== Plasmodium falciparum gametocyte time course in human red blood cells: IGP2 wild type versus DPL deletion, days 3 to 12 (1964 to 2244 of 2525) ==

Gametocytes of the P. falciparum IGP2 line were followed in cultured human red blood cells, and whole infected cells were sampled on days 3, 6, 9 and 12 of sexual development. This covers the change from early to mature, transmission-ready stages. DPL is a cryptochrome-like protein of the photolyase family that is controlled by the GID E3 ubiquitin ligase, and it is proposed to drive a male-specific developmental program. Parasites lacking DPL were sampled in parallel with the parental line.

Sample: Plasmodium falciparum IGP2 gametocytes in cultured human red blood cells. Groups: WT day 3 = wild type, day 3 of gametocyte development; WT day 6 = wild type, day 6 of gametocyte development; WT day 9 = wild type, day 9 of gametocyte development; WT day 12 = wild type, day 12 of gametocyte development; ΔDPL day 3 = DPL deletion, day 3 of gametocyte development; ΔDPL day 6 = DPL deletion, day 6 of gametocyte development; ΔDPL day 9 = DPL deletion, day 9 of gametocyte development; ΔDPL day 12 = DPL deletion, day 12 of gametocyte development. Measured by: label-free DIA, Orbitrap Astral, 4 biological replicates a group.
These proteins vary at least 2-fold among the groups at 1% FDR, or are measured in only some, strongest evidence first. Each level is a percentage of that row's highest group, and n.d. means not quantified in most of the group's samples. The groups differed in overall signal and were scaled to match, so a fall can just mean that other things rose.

gene,description,WT day 3,WT day 6,WT day 9,WT day 12,ΔDPL day 3,ΔDPL day 6,ΔDPL day 9,ΔDPL day 12
PF3D7_1305900,Uncharacterized protein,91,78,74,49,100,80,82,47
PF3D7_0511300,"MORN repeat protein, putative",55,82,100,92,46,85,97,98
PF3D7_0917700,GPN-loop GTPase 2,43,80,100,77,44,83,96,95
PF3D7_0402600,Stevor,100,29,n.d.,n.d.,63,17,n.d.,n.d.
PF3D7_0311000,Uncharacterized protein,56,93,59,34,100,97,45,39
PF3D7_1221400,"Inner membrane complex protein 1h, putative",30,74,67,56,41,100,79,78
PF3D7_0214500,Uncharacterized protein,89,100,100,62,90,70,59,42
PF3D7_1217600,"Anaphase-promoting complex subunit 10, putative",33,47,100,68,12,17,n.d.,n.d.
PF3D7_1038800,RESA-like protein with PHIST and DnaJ domains,100,80,54,56,89,58,45,51
PF3D7_0505900,"Mediator of RNA polymerase II transcription subunit 11, putative",52,65,70,79,49,72,80,100
PF3D7_0934400,"AP2 domain transcription factor, putative",53,77,100,51,40,56,58,44
PF3D7_1435900,Ubiquinol-cytochrome c chaperone domain-containing protein,65,46,100,83,50,37,93,98
PF3D7_1132400,Uncharacterized protein,78,62,53,47,100,88,53,43
PF3D7_1224700,Uncharacterized protein,100,49,39,82,90,54,72,86
PF3D7_0926800,Coiled-coil domain-containing protein 52,54,65,100,93,54,45,45,41
PF3D7_0532500,Fam-b protein,100,63,37,36,66,37,31,25
PF3D7_0802200,,48,71,56,73,52,67,54,100
PF3D7_0412200,Uncharacterized protein,58,59,48,100,50,56,57,100
ZIPCO,Putative metal ion transporter ZIPCO,90,86,54,43,100,82,58,40
PF3D7_1200200,Rifin,42,32,32,30,100,79,53,65
PF3D7_1208800,"Zinc finger protein, putative",79,82,57,48,100,84,52,52
PF3D7_0811700,Uncharacterized protein,38,63,76,100,26,56,61,97
PF3D7_1465400,Uncharacterized protein,30,46,89,79,33,43,72,100
PF3D7_0935100,Protein kish,100,62,43,59,89,61,45,54
PF3D7_0920700,"CRAL/TRIO domain-containing protein, putative",49,74,77,82,54,88,87,100
PF3D7_0423000,Uncharacterized protein,92,37,45,47,100,45,65,59
PF3D7_0524800,"Ubiquitin fusion degradation protein 1, putative",97,57,48,70,100,50,59,70
PF3D7_0529700,"Heptatricopeptide repeat-containing protein, putative",90,92,100,53,98,70,64,41
PF3D7_0606000,Uncharacterized protein,79,65,59,50,100,71,81,62
PF3D7_1416500,Glutamate dehydrogenase,54,47,42,100,42,38,75,87
PF3D7_0921300,RAP domain-containing protein,74,77,100,50,70,59,59,44
PF3D7_0115000,Surface-associated interspersed protein 1.3 (SURFIN 1.3),100,86,66,56,81,57,48,47
PF3D7_0508600,Uncharacterized protein,100,86,57,47,95,87,72,33
PF3D7_0106400,"Pre-rRNA-processing protein TSR2, putative",48,70,63,63,48,98,100,65
PF3D7_0812600,"Ubiquitin-conjugating enzyme E2, putative",43,78,97,89,47,83,89,100
PF3D7_0512200,Glutathione synthetase,52,67,50,100,45,65,48,94
PF3D7_1318600,Thioredoxin domain-containing protein,46,68,100,64,47,60,80,64
PF3D7_0826600,"SNARE protein, putative",82,70,62,47,100,81,69,43
PF3D7_0705600,"RNA helicase, putative",100,73,67,38,86,42,49,34
PF3D7_1026600,Uncharacterized protein,82,36,22,50,100,28,22,25
PF3D7_1412100,"Mini-chromosome maintenance complex-binding protein, putative",68,64,61,100,54,58,44,53
PF3D7_1038700,Uncharacterized protein,100,85,61,50,85,53,40,40
PF3D7_1334400,MSP7-like protein,100,63,28,20,93,53,25,21
PF3D7_0616700,"Ras GTPAse, putative",35,61,100,88,36,29,44,35
PF3D7_1132900,Glycine cleavage system H protein,100,64,44,47,78,54,45,55
PF3D7_1033100,S-adenosylmethionine decarboxylase/ornithine decarboxylase,98,92,67,49,82,100,66,53
PF3D7_1341300,"60S ribosomal protein L18-2, putative",100,66,44,71,65,70,49,59
CERLI2,Rhoptry surface protein CERLI2,92,47,56,43,100,50,60,52
PF3D7_1471600,Uncharacterized protein,61,50,33,30,100,49,40,34
PF3D7_1354400,"V-type proton ATPase 21 kDa proteolipid subunit, putative",50,71,100,86,56,81,99,95
PF3D7_1372400,Acyl-CoA synthetase,64,58,34,29,100,66,50,40
RPL37A,Large ribosomal subunit protein eL43,100,51,30,58,57,48,36,47
PF3D7_1314900,General transcription factor IIH subunit,73,55,50,100,66,45,53,73
PF3D7_1038600,Uncharacterized protein,100,87,64,62,90,62,45,53
PF3D7_0526400,Uncharacterized protein,45,52,78,75,60,57,95,100
PF3D7_1339800,"Mitotic-spindle organizing protein 1, putative",55,48,100,85,48,38,79,81
PF3D7_1450600,"S-adenosylmethionine-dependent methyltransferase, putative",100,58,80,43,100,46,56,42
PF3D7_0219300,Uncharacterized protein,41,24,55,83,43,53,100,91
PF3D7_1135400,Uncharacterized protein,100,69,51,68,87,66,48,62
PF3D7_0526200.2,"ADP-ribosylation factor GTPase-activating protein, putative",49,66,69,74,59,68,100,94
PF3D7_0105400.2,Uncharacterized protein,82,35,28,34,100,36,34,42
PF3D7_1132600,Pre-mRNA-splicing factor 38,100,96,66,56,100,90,71,46
PF3D7_1402500,"Ribosomal protein S27a, putative",77,44,29,100,58,48,63,80
PF3D7_1421400,DNA-directed RNA polymerase III subunit RPC6,100,64,52,52,97,55,52,46
PF3D7_0724300,"Ubiquinone biosynthesis O-methyltransferase, putative",55,67,100,73,48,58,74,70
PF3D7_1417000,Inner membrane complex protein 1l,25,93,100,81,34,76,94,88
PF3D7_1317600,Uncharacterized protein,56,47,61,64,63,62,100,92
PF3D7_1411700,"Methyltransferase, putative",39,36,58,100,42,51,72,91
PF3D7_0203300,"ERCC1 nucleotide excision repair protein, putative",98,100,54,68,93,63,38,44
PF3D7_1210400,"General transcription factor 3C polypeptide 5, putative",96,69,50,45,100,65,61,52
PF3D7_1318300,Uncharacterized protein,86,100,89,83,76,73,52,48
PF3D7_0615300,"GPI-anchored wall transfer protein 1, putative",49,89,90,69,57,100,84,74
PF3D7_1122000,Uncharacterized protein,100,77,91,46,99,53,48,40
PF3D7_0403400,C2H2-type domain-containing protein,87,66,50,48,100,65,61,60
PF3D7_1246500,"Methyltransferase, putative",92,100,100,56,82,64,62,46
RH5,Reticulocyte-binding protein homolog 5,76,55,28,57,100,63,41,64
PF3D7_1328900,"PUB domain-containing protein, putative",49,78,86,100,51,78,73,91
PF3D7_1342200,Uncharacterized protein,75,81,100,53,88,87,77,49
PF3D7_0929500,Calponin-homology (CH) domain-containing protein,28,27,45,100,n.d.,12,n.d.,8
PF3D7_0502600,Uncharacterized protein,25,47,100,84,34,46,34,32
PF3D7_1452100,Leucine-rich repeat protein,100,40,45,43,90,44,49,53
PF3D7_1437500,YrhK domain-containing protein,66,40,23,29,100,44,26,36
PF3D7_1113000,Uncharacterized protein,78,53,52,52,100,52,50,51
PF3D7_0730500,Uncharacterized protein,72,43,37,45,100,45,49,61
PF3D7_1307900,"Tripartite motif protein, putative",96,49,43,47,100,54,68,59
PF3D7_1408500,Uncharacterized protein,95,49,63,85,90,47,100,100
TRXR,Thioredoxin reductase,50,52,69,100,47,54,70,91
PF3D7_0527400,Uncharacterized protein,67,51,22,22,100,78,43,n.d.
PF3D7_0314600,CBF1-interacting co-repressor CIR N-terminal domain-containing protein,43,78,78,97,44,93,89,100
PF3D7_0906300,"Maf-like protein, putative",37,80,100,80,50,90,81,82
PF3D7_1317700,Uncharacterized protein,100,56,46,58,97,61,64,78
PF3D7_1470100,Uncharacterized protein,59,70,90,100,41,50,49,58
PF3D7_0104500,Uncharacterized protein,50,85,81,85,56,94,83,100
PF3D7_0916800,Uncharacterized protein,48,35,44,55,36,33,45,100
DPAP1,Dipeptidyl aminopeptidase 1,85,56,47,50,100,72,61,62
PF3D7_1021300,"Apicoplast integral membrane protein, putative",89,66,63,50,100,79,64,61
PF3D7_1246600,"Pre-mRNA-splicing factor CWC26, putative",100,78,62,64,88,76,75,47
PF3D7_1249700,Uncharacterized protein,94,61,33,34,100,66,46,40
PF3D7_1325000,"U6 snRNA-associated Sm-like protein LSm6, putative",82,76,49,100,61,58,62,89
coxIII,Cytochrome c oxidase subunit 3,32,48,66,100,36,77,73,90
PF3D7_1122700,Uncharacterized protein,97,67,41,58,100,79,51,64
PF3D7_1207400,Uncharacterized protein,35,55,74,100,45,47,92,89
PF3D7_1034500,Uncharacterized protein,59,66,76,87,44,75,100,91
PF3D7_0508300,Triose phosphate transporter,99,78,66,50,100,79,63,56
PF3D7_1252900,Plasmodium RESA N-terminal domain-containing protein,51,14,21,18,100,60,32,46
PF3D7_0420100,Serine/threonine-protein kinase RIO2,100,77,61,50,84,81,63,49
PF3D7_1016500,Plasmodium RESA N-terminal domain-containing protein,100,94,61,48,94,69,57,50
PF3D7_0308100,"Zinc finger protein, putative",89,46,53,51,100,58,94,75
PF3D7_0522000,Uncharacterized protein,100,49,33,40,75,56,47,41
RH2b,Reticulocyte-binding protein homolog 2b,100,41,n.d.,31,99,46,n.d.,38
PF3D7_0515900,"NLI interacting factor-like phosphatase, putative",45,78,70,64,63,100,78,70
PF3D7_1228200,Uncharacterized protein,100,50,60,47,53,23,40,26
PF3D7_1241300,"Ribosome-binding factor A, putative",100,79,83,44,96,57,53,46
PF3D7_1233800,Uncharacterized protein,48,72,100,76,49,59,80,64
PF3D7_0529900,"RING zinc finger protein, putative",97,94,78,57,100,84,57,46
PF3D7_0710000,Uncharacterized protein,87,96,94,72,100,84,63,49
PF3D7_0720000,"Exosome complex component CSL4, putative",56,57,40,98,44,51,54,100
PF3D7_1230500,"WD repeat-containing protein, putative",100,64,47,52,85,61,52,58
PF3D7_0105100,CHCH domain-containing protein,41,71,100,86,37,57,90,70
PF3D7_1110300,G-patch domain-containing protein,100,43,35,43,79,44,40,49
PF3D7_1026000,Uncharacterized protein,100,60,50,54,81,76,77,53
PF3D7_1431300,"Large subunit GTPase 1, putative",100,72,52,49,96,85,68,61
PF3D7_1476200,Plasmodium RESA N-terminal domain-containing protein,100,44,n.d.,25,84,36,21,n.d.
PF3D7_0211900,"Pseudouridine synthase, putative",39,57,100,59,24,44,65,65
PF3D7_1439700,Leucine carboxyl methyltransferase 1,45,78,100,88,46,83,88,95
PF3D7_1236800,Protein-S-isoprenylcysteine O-methyltransferase,80,57,55,39,100,65,59,58
PF3D7_1347300,Uncharacterized protein,100,70,50,46,94,57,49,39
PF3D7_0417700,Chorein N-terminal domain-containing protein,76,94,76,48,100,57,51,44
PF3D7_1323900,"Protein BCP1, putative",100,65,45,60,98,72,63,68
PF3D7_1333500,Uncharacterized protein,62,67,100,55,61,42,64,51
PF3D7_1240100,Early transcribed membrane protein 12,94,35,26,43,95,44,46,100
PF3D7_0818400,"rRNA-processing protein FCF1, putative",100,51,45,54,89,47,47,48
PF3D7_1244500,Uncharacterized protein,34,100,57,72,29,56,43,67
PF3D7_1017100,Rhoptry neck protein 12,72,66,46,55,100,85,53,74
PF3D7_0618800,"Heptatricopeptide repeat-containing protein, putative",100,46,64,32,87,38,38,39
PF3D7_1427100,"Lipase, putative",94,90,65,49,100,80,58,55
PF3D7_1015700.1,"Tubulin binding cofactor c, putative",43,81,99,100,38,75,79,91
PF3D7_0215600,Uncharacterized protein,86,69,56,58,100,61,50,53
PF3D7_1467700,CHCH domain-containing protein,70,44,68,61,60,42,86,100
PF3D7_0832000,Stevor,100,37,17,n.d.,33,27,n.d.,n.d.
PF3D7_1145000,Uncharacterized protein,28,100,61,35,30,47,41,38
PF3D7_1430000,Ion transport domain-containing protein,100,64,38,47,88,81,68,55
PF3D7_1123600,"RAP protein, putative",68,83,100,51,66,55,61,40
PF3D7_1460800,"snRNA-activating protein complex subunit 3, putative",80,47,37,48,100,52,39,51
PF3D7_0626000,Uncharacterized protein,100,51,48,49,89,64,43,42
PF3D7_0702300,Sporozoite threonine and asparagine-rich protein,92,81,49,48,100,70,54,57
PF3D7_1309000,Uncharacterized protein,44,94,91,91,54,100,87,98
PF3D7_0828500,Translation initiation factor eIF2B subunit alpha,61,82,100,83,48,72,85,98
PF3D7_1016800,Plasmodium RESA N-terminal domain-containing protein,82,65,46,51,100,61,51,52
PF3D7_1133700,"FHA domain-containing protein, putative",74,45,39,27,100,71,58,63
PF3D7_1419500,Uncharacterized protein,71,100,95,67,74,65,64,46
PF3D7_1215300,10 kDa chaperonin,100,78,88,93,68,45,88,69
PF3D7_1421600,Uncharacterized protein,100,50,47,45,89,50,60,45
PF3D7_0617300,RRM domain-containing protein,46,50,62,83,45,52,61,100
PF3D7_1236650,Uncharacterized protein,100,84,46,39,56,32,31,38
PPR2,Pentatricopeptide repeat-containing protein 2,64,62,100,58,56,50,72,66
PF3D7_1237800,"Ubiquitin-like modifier HUB1, putative",46,82,94,92,51,93,87,100
PF3D7_0707800,"RAP protein, putative",97,73,63,48,100,75,71,73
PF3D7_1227000,Uncharacterized protein,34,39,63,73,33,42,91,100
PF3D7_1023300,Uncharacterized protein,48,60,63,55,57,100,86,74
PF3D7_1367300,Uncharacterized protein,48,100,84,68,81,98,62,66
PF3D7_0316400,CS domain-containing protein,100,64,53,49,85,62,51,67
PF3D7_1412600,Deoxyhypusine synthase,52,93,94,100,49,82,75,79
PF3D7_0319100,"E3 ubiquitin-protein ligase RBX1, putative",53,57,63,100,42,52,51,77
PF3D7_1104800,"Metabolite/drug transporter, putative",100,60,36,27,92,46,31,40
PF3D7_1217500,Uncharacterized protein,48,78,79,51,77,100,70,50
PF3D7_0715700,Uncharacterized protein,54,81,100,60,39,51,65,54
PF3D7_0702000,Uncharacterized protein,100,41,37,47,97,58,38,52
PF3D7_1025800,Uncharacterized protein,43,62,70,93,41,56,50,100
PF3D7_0312000,HTH cro/C1-type domain-containing protein,65,82,100,62,43,48,56,43
PF3D7_1413700,Uncharacterized protein,34,100,64,31,47,78,36,32
PF3D7_1450800,Uncharacterized protein,87,73,82,41,100,98,74,55
PF3D7_1348900,Uncharacterized protein,53,58,38,98,50,50,45,100
PF3D7_0313900,Uncharacterized protein,95,87,59,44,100,82,51,49
PF3D7_1323400,60S ribosomal protein L23,100,71,49,66,71,70,60,52
PF3D7_1403600,Selenoprotein,100,76,57,35,98,85,56,49
PF3D7_1319800,Uncharacterized protein,49,79,100,93,49,62,69,72
PF3D7_1016900,Early transcribed membrane protein 10.3,65,100,74,41,75,88,57,49
PF3D7_0618200,Uncharacterized protein,71,99,49,100,56,98,99,86
PF3D7_1309400,"HORMA domain protein, putative",81,54,47,45,100,46,43,47
PF3D7_1101300,Rifin,100,52,23,86,56,24,56,54
PF3D7_0823400,"Alpha/beta hydrolase, putative",21,36,87,77,n.d.,37,100,70
PF3D7_1228000,Uncharacterized protein,41,64,100,57,42,50,75,52
PF3D7_0611700,60S ribosomal protein L39,100,31,69,36,68,68,84,31
PF3D7_1210500,Uncharacterized protein,44,71,100,52,43,41,53,39
PF3D7_1468600,"Aminophospholipid transporter, putative",38,43,95,100,43,53,61,72
PF3D7_1013800,Uncharacterized protein,81,39,33,31,100,34,32,32
PF3D7_0509500,"ERCC4 domain-containing protein, putative",62,28,41,62,61,48,100,85
PF3D7_1305700,Uncharacterized protein,38,33,69,77,37,42,100,87
PF3D7_1147600,Uncharacterized protein,100,89,66,54,78,68,49,45
PF3D7_1339700,Uncharacterized protein,51,41,73,63,64,53,100,82
PF3D7_0409200,DDB1- and CUL4-associated factor 13,100,49,47,64,86,50,63,67
PF3D7_1310100,Uncharacterized protein,100,66,61,49,80,49,47,41
PF3D7_1002400.1,"Transformer-2 protein homolog beta, putative",100,72,78,55,92,76,86,46
PF3D7_0609900,Tetratricopeptide repeat protein,91,73,52,45,100,68,63,50
PF3D7_1237400,"Hydrolase, putative",63,91,74,100,49,63,65,72
PF3D7_0315000,"Zinc finger protein, putative",41,30,65,99,46,39,100,86
PF3D7_1428000,Uncharacterized protein,89,79,71,51,100,68,52,50
PF3D7_0606200,"Ubiquitin-conjugating enzyme E2 PEX4, putative",48,56,67,81,51,57,84,100
PF3D7_0109500,"N-acetyltransferase, GNAT family, putative",100,49,40,26,79,47,38,36
PF3D7_0113400,Uncharacterized protein,82,54,55,34,100,52,52,28
PF3D7_1204900,Uncharacterized protein,100,25,48,12,95,32,33,63
PF3D7_1131800,"Oxysterol-binding protein, putative",97,56,44,41,100,59,55,52
PF3D7_1035900,PUM-HD domain-containing protein,91,82,35,95,100,74,55,72
PF3D7_1451700,Calcineurin subunit B,43,66,99,96,55,50,57,100
PF3D7_1136700.1,Uncharacterized protein,86,37,30,39,100,36,38,36
CyRPA,Cysteine-rich protective antigen,100,63,41,38,98,59,40,53
PF3D7_0611000,"SNARE associated Golgi protein, putative",83,61,51,46,100,71,69,61
myb1,Myb1 protein,78,53,34,51,100,49,40,45
PF3D7_1327500,Uncharacterized protein,100,69,53,72,93,56,37,35
PF3D7_0307400,ATP-dependent Clp protease proteolytic subunit,95,54,54,48,100,62,59,59
PF52,Sporozoite surface protein P36p,100,98,40,40,93,91,40,42
PF3D7_1427800,Exosome complex component RRP41,74,66,46,100,56,61,52,86
PF3D7_1415600,Uncharacterized protein,54,50,81,50,78,69,100,48
PF3D7_0519300,"Protoheme IX farnesyltransferase, mitochondrial",41,48,83,82,39,54,93,100
PF3D7_1422600,Uncharacterized protein,59,72,56,100,53,49,33,45
PF3D7_1322400,Uncharacterized protein,28,65,65,81,43,73,100,88
PF3D7_1143900,ATP-dependent (S)-NAD(P)H-hydrate dehydratase,32,59,47,100,41,59,46,85
PF3D7_0528600,Uncharacterized protein,100,27,34,43,68,28,36,29
PF3D7_1401500,"Esterase, putative",100,53,40,32,60,37,30,31
PF3D7_0321200,UDP-N-acetylglucosamine--dolichyl-phosphate N-acetylglucosaminephosphotransferase,100,90,68,40,91,83,71,42
PF3D7_1200500,Rifin,97,58,31,66,100,58,55,59
PF3D7_0623300,"EGF-like membrane protein, putative",100,23,26,44,78,42,14,56
PF3D7_1004100,Uncharacterized protein,25,22,100,70,n.d.,n.d.,21,14
PF3D7_0219400.1,"Ribosome associated membrane protein RAMP4, putative",91,55,67,48,100,70,71,65
PF3D7_1453200,Uncharacterized protein,50,54,78,74,57,74,100,93
PF3D7_1230900,non-specific serine/threonine protein kinase,87,73,53,45,98,100,79,64
M1AAP,Aminopeptidase N,100,57,59,67,79,48,69,81
PF3D7_0815000,Selenoprotein,100,69,66,43,98,75,76,63
PF3D7_0401900,Acyl-CoA synthetase,100,82,58,52,47,35,47,28
PF3D7_1463000,"Mediator of RNA polymerase II transcription subunit 20, putative",85,46,40,34,100,44,34,32
PF3D7_1325900,Uncharacterized protein,59,62,100,74,65,68,67,42
PF3D7_0730800.1,Uncharacterized protein,57,55,43,59,80,76,86,100
PF3D7_1223900,Large ribosomal subunit protein uL24c,75,80,100,59,72,57,61,47
PF3D7_0301800,Plasmodium RESA N-terminal domain-containing protein,64,48,33,54,100,68,64,89
PF3D7_1149600,"DnaJ protein, putative",93,79,53,43,100,66,52,59
PF3D7_0507000,Uncharacterized protein,48,48,100,60,42,33,57,51
PF3D7_1342400,Casein kinase II subunit beta,100,81,50,86,86,74,58,62
PF3D7_1431500,Mitogen-activated protein kinase,80,82,60,45,79,100,61,57
PF3D7_0608200,Uncharacterized protein,100,86,91,55,82,59,61,49
TRX3,Thioredoxin 3,91,72,53,49,100,70,53,63
PF3D7_0931300,Uncharacterized protein,47,97,77,65,69,100,78,91
PF3D7_1017200,"Enoyl-CoA hydratase-related protein, putative",59,79,100,53,55,60,64,47
PF3D7_0820300,Uncharacterized protein,55,36,44,49,100,46,61,50
PF3D7_1474700,"Protein kinase, putative",94,61,71,100,87,49,66,76
PF3D7_1118700,,100,53,62,47,98,50,38,40
PF3D7_0724800,"Kelch domain-containing protein, putative",41,53,56,76,51,59,74,100
PF3D7_1219900,Ribulose-phosphate 3-epimerase,22,67,84,87,n.d.,70,73,100
PF3D7_1310900,"Mitochondrial ribosomal protein S15, putative",62,61,100,67,55,50,73,59
PF3D7_1117500,Tyrosine--tRNA ligase,100,68,50,52,93,65,46,65
PF3D7_1451300,"E3 SUMO-protein ligase NSE2, putative",37,46,71,82,44,52,100,100
CBP1,CX3CL1-binding protein 1,100,66,54,49,98,56,53,52
PF3D7_0312300,"26S proteasome regulatory subunit RPN12, putative",48,66,58,100,49,67,58,86
PF3D7_0903900,60S ribosomal protein L32,100,61,47,68,73,65,48,58
PF3D7_0501400,Interspersed repeat antigen,83,58,43,37,100,72,65,61
PF3D7_0626200,Uncharacterized protein,69,76,50,100,61,62,59,90
PF3D7_1427200,Selenoprotein,45,88,95,99,54,80,97,100
PF3D7_0721800,Uncharacterized protein,41,66,42,100,46,59,49,74
PF3D7_0103000,"Vacuolar protein sorting-associated protein VTA1, putative",18,26,31,55,33,25,47,100
PF3D7_1364900,Ferrochelatase,100,73,98,67,64,48,66,57
PF3D7_1017500,Myosin essential light chain ELC,100,56,47,52,93,50,51,62
PF3D7_1448800,Appr-1-p processing domain protein,74,88,100,63,54,67,58,43
PF3D7_1215600,"Succinate dehydrogenase assembly factor 4, mitochondrial",52,66,98,73,29,69,93,100
PF3D7_1404700,"Cysteine-rich small secreted protein CSS, putative",84,47,35,45,100,46,50,70
PF3D7_0826000,Uncharacterized protein,100,65,47,33,91,40,43,39
PF3D7_0103500,Uncharacterized protein,100,59,56,54,84,49,45,44
PF3D7_0622400,Uncharacterized protein,55,81,100,82,43,63,87,73
PF3D7_0515800,"BolA-like protein, putative",45,56,66,70,37,47,62,100
PF3D7_0203400,Microtubule-associated protein Jupiter,n.d.,27,100,94,n.d.,59,66,88
PF3D7_0628300.1,"Choline/ethanolaminephosphotransferase, putative",90,73,52,50,100,75,52,55
PF3D7_1312200,Uncharacterized protein,72,77,100,71,58,50,62,44
PF3D7_1418100,"Liver specific protein 1, putative",72,69,100,94,72,62,38,42
PF3D7_0610700,Transcription factor Pcc1,44,66,62,80,46,73,65,100
PF3D7_0510700,Uncharacterized protein,31,80,37,45,39,100,36,30
PF3D7_1327900,Uncharacterized protein,18,26,69,100,n.d.,n.d.,20,32
PF3D7_0810000,"Acyl-CoA binding protein, putative",48,65,59,79,47,70,55,100
PF3D7_1024000,JAB1/MPN/MOV34 metalloenzyme domain-containing protein,100,68,59,49,95,73,62,67
PF3D7_0813100,Uncharacterized protein,61,47,47,58,72,54,81,100
PFC0225c,"Elongation factor Ts, mitochondrial",95,76,43,59,100,88,59,90
PF3D7_0714300,protein S-acyltransferase,64,70,66,36,100,79,62,46
PF3D7_1105500,Centrin-4,100,90,88,80,96,74,52,46